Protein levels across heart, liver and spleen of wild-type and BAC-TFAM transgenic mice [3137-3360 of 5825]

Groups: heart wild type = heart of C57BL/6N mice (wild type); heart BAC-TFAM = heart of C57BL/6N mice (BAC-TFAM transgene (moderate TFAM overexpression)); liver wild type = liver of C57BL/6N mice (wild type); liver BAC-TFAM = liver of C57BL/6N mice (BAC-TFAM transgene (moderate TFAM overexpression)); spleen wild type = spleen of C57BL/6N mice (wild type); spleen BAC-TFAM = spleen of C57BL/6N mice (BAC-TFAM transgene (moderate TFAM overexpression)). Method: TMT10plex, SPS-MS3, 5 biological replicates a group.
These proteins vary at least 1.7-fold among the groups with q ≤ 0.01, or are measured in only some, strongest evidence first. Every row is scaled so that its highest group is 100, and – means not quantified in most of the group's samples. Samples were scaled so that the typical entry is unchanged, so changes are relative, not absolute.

gene,accession,protein_name,heart wild type,heart BAC-TFAM,liver wild type,liver BAC-TFAM,spleen wild type,spleen BAC-TFAM
Trmt112,Q9DCG9,Multifunctional methyltransferase subunit TRM112-like protein,20,22,22,21,100,94
Pebp1,P70296,Phosphatidylethanolamine-binding protein 1,93,100,27,26,19,24
Mrpl33,Q9CQP0,Large ribosomal subunit protein bL33m,100,99,27,21,31,31
Ndst1,Q3UHN9,Bifunctional heparan sulfate N-deacetylase/N-sulfotransferase 1,23,19,96,100,19,17
Dmac2l,Q9CRA7,"ATP synthase subunit s, mitochondrial",68,100,11,12,–,–
Akr1b8,P45377,Aldose reductase-related protein 2,29,26,47,54,100,97
Mrpl12,Q9DB15,Large ribosomal subunit protein bL12m,100,95,49,40,22,22
Psmc5,P62196,26S proteasome regulatory subunit 8,62,65,95,100,29,31
Commd2,Q8BXC6,COMM domain-containing protein 2,23,25,87,100,59,68
Supt6h,Q62383,Transcription elongation factor SPT6,24,24,26,29,95,100
Tdrd7,Q8K1H1,Tudor domain-containing protein 7,–,–,100,88,25,25
Abhd6,Q8R2Y0,Monoacylglycerol lipase ABHD6,–,–,90,100,14,14
Ttc19,Q8CC21,"Tetratricopeptide repeat protein 19, mitochondrial",64,100,9,10,–,–
Adsl,P54822,Adenylosuccinate lyase,98,100,25,25,37,38
Tpk1,Q9R0M5,Thiamine pyrophosphokinase 1,13,13,71,100,20,22
Rbfox2,Q8BP71,RNA binding protein fox-1 homolog 2,97,100,87,78,27,30
Orm1,Q60590,Alpha-1-acid glycoprotein 1,96,80,100,92,15,14
Mapk14,P47811,Mitogen-activated protein kinase 14,24,23,69,72,100,100
Kcnab2,P62482,Voltage-gated potassium channel subunit beta-2,–,–,7,9,90,100
Lbr,Q3U9G9,Delta(14)-sterol reductase LBR,18,21,38,46,89,100
Pop1,Q9D4G5,"Processing of precursor 1, ribonuclease P/MRP family, (S. cerevisiae)",–,–,22,23,90,100
Hsf3,D0VYS2,Heat shock factor protein 3,–,–,62,100,11,12
Scrn3,Q3TMH2,Secernin-3,78,100,87,84,13,14
Dctn3,Q9Z0Y1,Dynactin subunit 3,96,100,27,29,37,38
Fam91a1,Q3UVG3,Protein FAM91A1,–,–,12,12,96,100
Dbn1,Q9QXS6,Drebrin,42,37,28,28,96,100
Hectd3,Q3U487,E3 ubiquitin-protein ligase HECTD3,29,25,86,100,81,76
Phf3,B2RQG2,PHD finger protein 3,–,–,44,41,100,95
Zranb2,Q9R020,Zinc finger Ran-binding domain-containing protein 2,24,16,61,58,100,88
Homer3,Q99JP6,Homer protein homolog 3,82,77,31,27,100,100
Bcl3,Q9Z2F6,B-cell lymphoma 3 protein homolog,–,–,17,15,91,100
Lipe,P54310,Hormone-sensitive lipase,93,100,27,27,48,54
Trappc8,A0A286YCX6,Trafficking protein particle complex 8,20,27,35,37,95,100
Homer2,Q9QWW1,Homer protein homolog 2,97,100,22,21,–,–
Mcts1,Q9DB27,Malignant T-cell-amplified sequence 1,89,95,99,100,15,17
Ddx46,Q569Z5,Probable ATP-dependent RNA helicase DDX46,32,33,75,73,100,99
Snx21,Q3UR97,Sorting nexin-21,27,30,96,100,24,23
Dhrs1,Q99L04,Dehydrogenase/reductase SDR family member 1,28,28,100,93,24,26
Ldlrap1,Q8C142,Low density lipoprotein receptor adapter protein 1,19,21,87,100,75,76
Cfb,P04186,Complement factor B,100,97,48,49,23,24
Pakap,O54931,PALM2-AKAP2 fusion protein,100,97,27,25,38,40
Serpina1c/Serpina1a,Q00896,Alpha-1-antitrypsin 1-3,83,83,100,87,16,14
F2,P19221,Prothrombin,94,100,70,68,31,31
Ubr3,Q5U430,E3 ubiquitin-protein ligase UBR3,100,90,22,23,28,28
Ccdc117,Q6PB51,Coiled-coil domain-containing protein 117,–,–,24,20,98,100
Dhrs7b,Q99J47,Dehydrogenase/reductase SDR family member 7B,100,99,66,60,29,28
Chd1,P40201,Chromodomain-helicase-DNA-binding protein 1,–,–,100,90,20,20
Luc7l2,Q7TNC4,Putative RNA-binding protein Luc7-like 2,30,29,55,51,92,100
Dennd2b,Q924W7,DENN domain-containing protein 2B,–,–,19,20,96,100
Eepd1,Q3TGW2,Endonuclease/exonuclease/phosphatase family domain-containing protein 1,–,–,90,100,19,20
Gipc1,Q9Z0G0,PDZ domain-containing protein GIPC1,31,31,27,28,100,99
Scfd1,Q8BRF7,Sec1 family domain-containing protein 1,32,30,96,100,67,70
Exoc4,O35382,Exocyst complex component 4,24,25,99,100,77,86
Snd1,Q78PY7,Staphylococcal nuclease domain-containing protein 1,28,28,99,100,28,32
Oat,P29758,"Ornithine aminotransferase, mitochondrial",79,78,100,89,26,24
Kdm1a,Q6ZQ88,Lysine-specific histone demethylase 1A,30,31,54,52,99,100
Pcna,P17918,Proliferating cell nuclear antigen,17,19,20,28,100,74
Psme3,P61290,Proteasome activator complex subunit 3,31,27,86,88,100,100
Pcbp1,P60335,Poly(rC)-binding protein 1,30,29,100,94,39,40
Dennd3,A2RT67,DENN domain-containing protein 3,13,18,–,–,75,100
Hdlbp,Q8VDJ3,Vigilin,59,56,100,76,21,20
Abcc6,Q9R1S7,ATP-binding cassette sub-family C member 6,14,19,95,100,–,–
Ssbp1,Q8R2K3,Single-stranded DNA-binding protein,100,94,32,25,21,19
Polr2m,Q6P6I6,DNA-directed RNA polymerase II subunit GRINL1A,–,–,6,6,93,100
Dmap1,Q9JI44,DNA methyltransferase 1-associated protein 1,29,29,38,40,100,99
Ubxn2b,Q0KL01,UBX domain-containing protein 2B,49,50,22,23,100,79
Q8C3W1,Q8C3W1,Uncharacterized protein C1orf198 homolog,85,90,27,28,93,100
Rpl15,Q9CZM2,Large ribosomal subunit protein eL15,100,99,71,66,31,29
P01843,P01843,Ig lambda-1 chain C region,11,14,–,–,100,99
Siae,P70665,Sialate O-acetylesterase,19,18,84,100,12,14
Cbx5,Q61686,Chromobox protein homolog 5,42,40,23,23,100,100
Alas2,P08680,"5-aminolevulinate synthase, erythroid-specific, mitochondrial",–,–,5,4,100,58
Ccdc25,Q78PG9,Coiled-coil domain-containing protein 25,44,42,100,92,28,28
Snx2,Q9CWK8,Sorting nexin-2,26,25,100,95,74,73
Nucks1,Q80XU3,Nuclear ubiquitous casein and cyclin-dependent kinase substrate 1,100,87,78,77,23,26
Aarsd1,Q3THG9,Alanyl-tRNA editing protein Aarsd1,55,55,100,96,29,26
Themis2,Q91YX0,Protein THEMIS2,–,–,17,17,97,100
Fra10ac1,Q8BP78,Protein FRA10AC1 homolog,47,43,21,23,98,100
Lcn2,P11672,Neutrophil gelatinase-associated lipocalin,–,–,7,8,93,100
Brd2,Q7JJ13,Bromodomain-containing protein 2,29,31,47,49,90,100
Fam234a,Q8C0Z1,Protein FAM234A,57,54,100,92,27,25
Bzw2,Q91VK1,eIF5-mimic protein 1,71,100,15,21,20,20
Ifi204,P0DOV2,Interferon-activable protein 204,15,19,32,40,100,98
Mbd2,Q9Z2E1,Methyl-CpG-binding domain protein 2,20,19,35,33,100,100
Setdb2,Q8C267,Histone-lysine N-methyltransferase SETDB2,–,–,21,19,96,100
Gapvd1,Q6PAR5,GTPase-activating protein and VPS9 domain-containing protein 1,25,30,67,61,100,90
Cd163,Q2VLH6,Scavenger receptor cysteine-rich type 1 protein M130,34,41,14,14,83,100
Sorbs3,Q9R1Z8,Vinexin,70,73,100,100,26,30
Plekhm2,Q80TQ5,Pleckstrin homology domain-containing family M member 2,100,93,–,–,15,15
Smad4,P97471,Mothers against decapentaplegic homolog 4,26,21,–,–,94,100
Atg3,Q9CPX6,Ubiquitin-like-conjugating enzyme ATG3,32,30,99,100,82,80
Rbmx2,Q8R0F5,"RNA-binding motif protein, X-linked 2",–,–,18,20,82,100
Tcf7l2,Q924A0,Transcription factor 7-like 2,–,–,100,96,15,14
Synpo2,E9Q1U2,Synaptopodin-2,98,100,–,–,24,25
Nmral1,Q8K2T1,NmrA-like family domain-containing protein 1,23,23,56,65,93,100
Galnt2,Q6PB93,Polypeptide N-acetylgalactosaminyltransferase 2,100,96,25,34,14,16
Rpa2,Q62193,Replication protein A 32 kDa subunit,25,29,82,89,100,100
Pkig,O70139,cAMP-dependent protein kinase inhibitor gamma,93,100,–,–,17,14
Hpcal1,P62748,Hippocalcin-like protein 1,32,33,21,24,94,100
Tgfbi,P82198,Transforming growth factor-beta-induced protein ig-h3,100,89,19,19,51,55
Cfi,Q61129,Complement factor I,77,63,95,100,29,28
Coa3,Q9D2R6,"Cytochrome c oxidase assembly factor 3 homolog, mitochondrial",100,100,56,51,26,21
Serpinf2,Q61247,Alpha-2-antiplasmin,85,100,68,78,20,21
Acot2,Q9QYR9,"Acyl-coenzyme A thioesterase 2, mitochondrial",75,100,19,20,11,12
Ash2l,Q91X20,Set1/Ash2 histone methyltransferase complex subunit ASH2,11,12,32,36,89,100
Esyt1,Q3U7R1,Extended synaptotagmin-1,48,47,25,29,87,100
Bicd1,Q8BR07,Protein bicaudal D homolog 1,100,97,–,–,15,18
Rps24,P62849,Small ribosomal subunit protein eS24,9,9,82,55,100,85
Mlh1,Q9JK91,DNA mismatch repair protein Mlh1,–,–,15,13,91,100
Eloa,Q8CB77,Elongin-A,28,27,44,47,100,88
Il6st,Q00560,Interleukin-6 receptor subunit beta,24,23,69,59,100,98
Gng5,Q80SZ7,Guanine nucleotide-binding protein G(I)/G(S)/G(O) subunit gamma-5,26,20,99,100,51,44
Afm,O89020,Afamin,100,91,17,23,21,21
Gsto1,O09131,Glutathione S-transferase omega-1,100,90,67,76,27,26
Dkc1,Q9ESX5,H/ACA ribonucleoprotein complex subunit DKC1,24,29,100,100,93,95
Ppp1r12a,Q9DBR7,Protein phosphatase 1 regulatory subunit 12A,100,94,31,31,84,85
H2az2/H2az1,Q3THW5,Histone H2A.V,26,25,42,39,98,100
Rnps1,Q99M28,RNA-binding protein with serine-rich domain 1,29,28,83,80,96,100
Lsm12,Q9D0R8,Protein LSM12,100,84,76,68,25,28
Lmnb1,P14733,Lamin-B1,57,57,26,28,100,96
Mrpl58,Q8R035,Large ribosomal subunit protein mL62,100,100,60,48,21,22
Ifit2,Q64112,Interferon-induced protein with tetratricopeptide repeats 2,24,24,20,30,87,100
Kng1,O08677,Kininogen-1,100,88,37,33,28,23
Klf13,Q9JJZ6,Krueppel-like factor 13,–,–,18,15,100,92
Nop53,Q8BK35,Ribosome biogenesis protein NOP53,30,21,82,63,100,90
Cpsf6,Q6NVF9,Cleavage and polyadenylation specificity factor subunit 6,34,35,94,98,90,100
Tnrc6b,Q8BKI2,Trinucleotide repeat-containing gene 6B protein,32,32,100,90,44,40
Tcp11l2,Q8K1H7,T-complex protein 11-like protein 2,61,49,21,22,100,88
Prkaa1,Q5EG47,5'-AMP-activated protein kinase catalytic subunit alpha-1,29,28,30,38,100,94
Arpc5,Q9CPW4,Actin-related protein 2/3 complex subunit 5,28,24,61,64,100,88
Akr1a1,Q9JII6,Aldo-keto reductase family 1 member A1,35,38,100,96,30,30
Cdc42ep4,Q9JM96,Cdc42 effector protein 4,–,–,100,96,24,24
Vps18,Q8R307,Vacuolar protein sorting-associated protein 18 homolog,19,26,42,46,100,100
Nup133,Q8R0G9,Nuclear pore complex protein Nup133,44,43,27,26,100,99
Peak1,Q69Z38,Inactive tyrosine-protein kinase PEAK1,44,44,32,29,100,100
Anpep,P97449,Aminopeptidase N,34,36,100,93,20,20
Bcr,Q6PAJ1,Breakpoint cluster region protein,100,60,18,17,48,42
Psmf1,Q8BHL8,Proteasome inhibitor PI31 subunit,100,100,76,73,32,29
Flad1,Q8R123,FAD synthase,41,43,100,93,23,22
Nup93,Q8BJ71,Nuclear pore complex protein Nup93,39,39,36,35,100,93
Cpsf7,Q8BTV2,Cleavage and polyadenylation specificity factor subunit 7,30,29,50,53,100,99
Srrt,Q99MR6,Serrate RNA effector molecule homolog,35,36,65,62,99,100
Ctsc,P97821,Dipeptidyl peptidase 1,19,17,39,48,100,88
Traf6,P70196,TNF receptor-associated factor 6,–,–,26,23,97,100
Gstt3,G3UX05,glutathione transferase,72,69,84,100,19,19
Hnrnpf,Q9Z2X1,Heterogeneous nuclear ribonucleoprotein F,34,29,91,97,91,100
Chn2,Q3V2R3,Chimaerin,–,–,87,100,15,17
Tmx4,Q8C0L0,Thioredoxin-related transmembrane protein 4,77,100,22,20,18,17
Xrcc5,P27641,X-ray repair cross-complementing protein 5,30,28,67,77,94,100
Zfyve26,Q5DU37,Zinc finger FYVE domain-containing protein 26,24,17,31,40,93,100
Tmed8,Q3UHI4,Protein TMED8,25,28,–,–,93,100
Gfpt1,P47856,Glutamine--fructose-6-phosphate aminotransferase [isomerizing] 1,23,32,53,52,94,100
Arfgap2,Q99K28,ADP-ribosylation factor GTPase-activating protein 2,37,37,100,85,25,27
Mrpl42,Q9CPV3,Large ribosomal subunit protein mL42,96,100,67,54,26,26
Sgf29,Q9DA08,SAGA-associated factor 29,100,68,14,18,27,38
Atg5,Q99J83,Autophagy protein 5,26,23,100,98,68,68
Pitpna,P53810,Phosphatidylinositol transfer protein alpha isoform,49,52,24,27,100,97
Gsr,P47791,"Glutathione reductase, mitochondrial",30,28,94,100,72,80
Dpm3,Q9D1Q4,Dolichol-phosphate mannosyltransferase subunit 3,–,–,25,21,98,100
Adar,Q99MU3,Double-stranded RNA-specific adenosine deaminase,–,–,28,29,99,100
Crip2,Q9DCT8,Cysteine-rich protein 2,94,100,51,45,18,19
Atp1a1,Q8VDN2,Sodium/potassium-transporting ATPase subunit alpha-1,100,98,79,67,26,25
Myo18a,Q9JMH9,Unconventional myosin-XVIIIa,94,100,57,57,33,34
Tollip,Q9QZ06,Toll-interacting protein,98,100,33,30,32,38
Dmtn,Q9WV69,Dematin,25,21,9,11,100,73
Isca2,Q9DCB8,"Iron-sulfur cluster assembly 2 homolog, mitochondrial",100,83,38,34,28,28
Bacc1,Q9DCT6,BPTF-associated chromatin complex component 1,51,49,24,26,100,99
Rps9,Q6ZWN5,Small ribosomal subunit protein uS4,21,20,98,100,22,29
Supt5h,O55201,Transcription elongation factor SPT5,22,19,58,62,94,100
Itgal,P24063,Integrin alpha-L,–,–,22,24,92,100
Lrrc8d,Q8BGR2,Volume-regulated anion channel subunit LRRC8D,–,–,87,100,16,20
Ndufaf7,Q9CWG8,"Protein arginine methyltransferase NDUFAF7, mitochondrial",94,100,24,26,16,20
Usp16,Q99LG0,Ubiquitin carboxyl-terminal hydrolase 16,33,31,100,86,81,85
Rad21,Q61550,Double-strand-break repair protein rad21 homolog,31,32,29,28,100,97
Lig3,P97386,DNA ligase 3,34,36,66,63,96,100
Smad2,Q62432,Mothers against decapentaplegic homolog 2,24,19,–,–,95,100
Tmlhe,Q91ZE0,"Trimethyllysine dioxygenase, mitochondrial",100,97,17,25,–,–
Bmpr2,O35607,Bone morphogenetic protein receptor type-2,100,89,27,26,29,28
Trim33,Q99PP7,E3 ubiquitin-protein ligase TRIM33,17,19,53,49,97,100
Cog7,Q3UM29,Conserved oligomeric Golgi complex subunit 7,48,61,89,100,25,23
Limd1,Q9QXD8,LIM domain-containing protein 1,77,78,30,26,100,92
Mettl27,Q8BGM4,Methyltransferase like 27,–,–,87,100,26,20
Stag1,Q9D3E6,Cohesin subunit SA-1,25,24,63,61,94,100
Efhd2,Q9D8Y0,EF-hand domain-containing protein D2,29,27,44,45,100,92
Cic,Q924A2,Protein capicua homolog,28,33,18,18,95,100
L3hypdh,Q9CXA2,Trans-L-3-hydroxyproline dehydratase,100,97,78,91,29,31
Hgfac,Q9R098,Hepatocyte growth factor activator serine protease,–,–,82,100,17,16
Wdr1,O88342,WD repeat-containing protein 1,93,90,30,33,97,100
Gba1,P17439,Lysosomal acid glucosylceramidase,12,23,100,87,52,49
Eif1ad,Q3THJ3,Probable RNA-binding protein EIF1AD,25,30,39,38,100,97
Ets1,P27577,Protein C-ets-1,25,26,–,–,100,100
Akap1,O08715,"A-kinase anchor protein 1, mitochondrial",100,94,27,28,–,–
Washc5,Q8C2E7,WASH complex subunit 5,16,20,83,100,43,43
Prkcsh,O08795,Glucosidase 2 subunit beta,31,31,100,90,46,43
Ppig,A2AR02,Peptidyl-prolyl cis-trans isomerase G,38,40,27,24,94,100
Tle3,Q08122,Transducin-like enhancer protein 3,–,–,18,17,94,100
Isoc2a,P85094,Isochorismatase domain-containing protein 2A,71,69,100,84,20,22
Polr1e,Q8K202,DNA-directed RNA polymerase I subunit RPA49,–,–,26,27,100,95
Mylk,Q6PDN3,"Myosin light chain kinase, smooth muscle",51,48,26,28,95,100
Rps16,P14131,Small ribosomal subunit protein uS9,60,61,27,29,97,100
Csf1r,P09581,Macrophage colony-stimulating factor 1 receptor,26,26,31,48,94,100
Polr2d,Q9D7M8,DNA-directed RNA polymerase II subunit RPB4,73,75,28,29,97,100
Smc3,Q9CW03,Structural maintenance of chromosomes protein 3,36,36,48,50,93,100
Blmh,Q8R016,Bleomycin hydrolase,21,18,93,100,76,81
Anxa3,O35639,Annexin A3,100,92,28,31,94,100
Manba,Q8K2I4,Beta-mannosidase,–,–,100,98,17,15
Dock6,Q8VDR9,Dedicator of cytokinesis protein 6,98,100,15,23,73,79
Osbp,Q3B7Z2,Oxysterol-binding protein 1,100,93,39,36,32,33
Dek,Q7TNV0,Protein DEK,32,32,44,47,93,100
Bcas2,Q9D287,Pre-mRNA-splicing factor SPF27,29,28,50,46,100,100
H1-5,P43276,Histone H1.5,24,24,20,22,100,81
Q8BN57,Q8BN57,Protein C3orf33 homolog,98,100,–,–,22,23
Fgfr1op2,Q9CRA9,FGFR1 oncogene partner 2 homolog,27,26,24,24,100,98
Impa1,O55023,Inositol monophosphatase 1,69,77,34,33,100,99
Ist1,Q9CX00,IST1 homolog,26,28,96,100,49,49
Dync1li2,Q6PDL0,Cytoplasmic dynein 1 light intermediate chain 2,98,100,36,36,43,41
Ahsa1,Q8BK64,Activator of 90 kDa heat shock protein ATPase homolog 1,100,96,93,95,27,27
Map1s,Q8C052,Microtubule-associated protein 1S,49,47,24,23,100,99
Sart3,Q9JLI8,"Spliceosome associated factor 3, U4/U6 recycling protein",27,38,76,82,99,100
Tpp1,O89023,Tripeptidyl-peptidase 1,60,64,28,26,100,90
Atp2b4,Q6Q477,Plasma membrane calcium-transporting ATPase 4,24,22,–,–,100,91
Ensa,P60840,Alpha-endosulfine,80,82,27,26,100,93
Ppip5k2,E9Q9J4,Inositol hexakisphosphate and diphosphoinositol-pentakisphosphate kinase,97,100,61,61,32,32
Dhrs7,Q9CXR1,Dehydrogenase/reductase SDR family member 7,12,13,100,90,15,20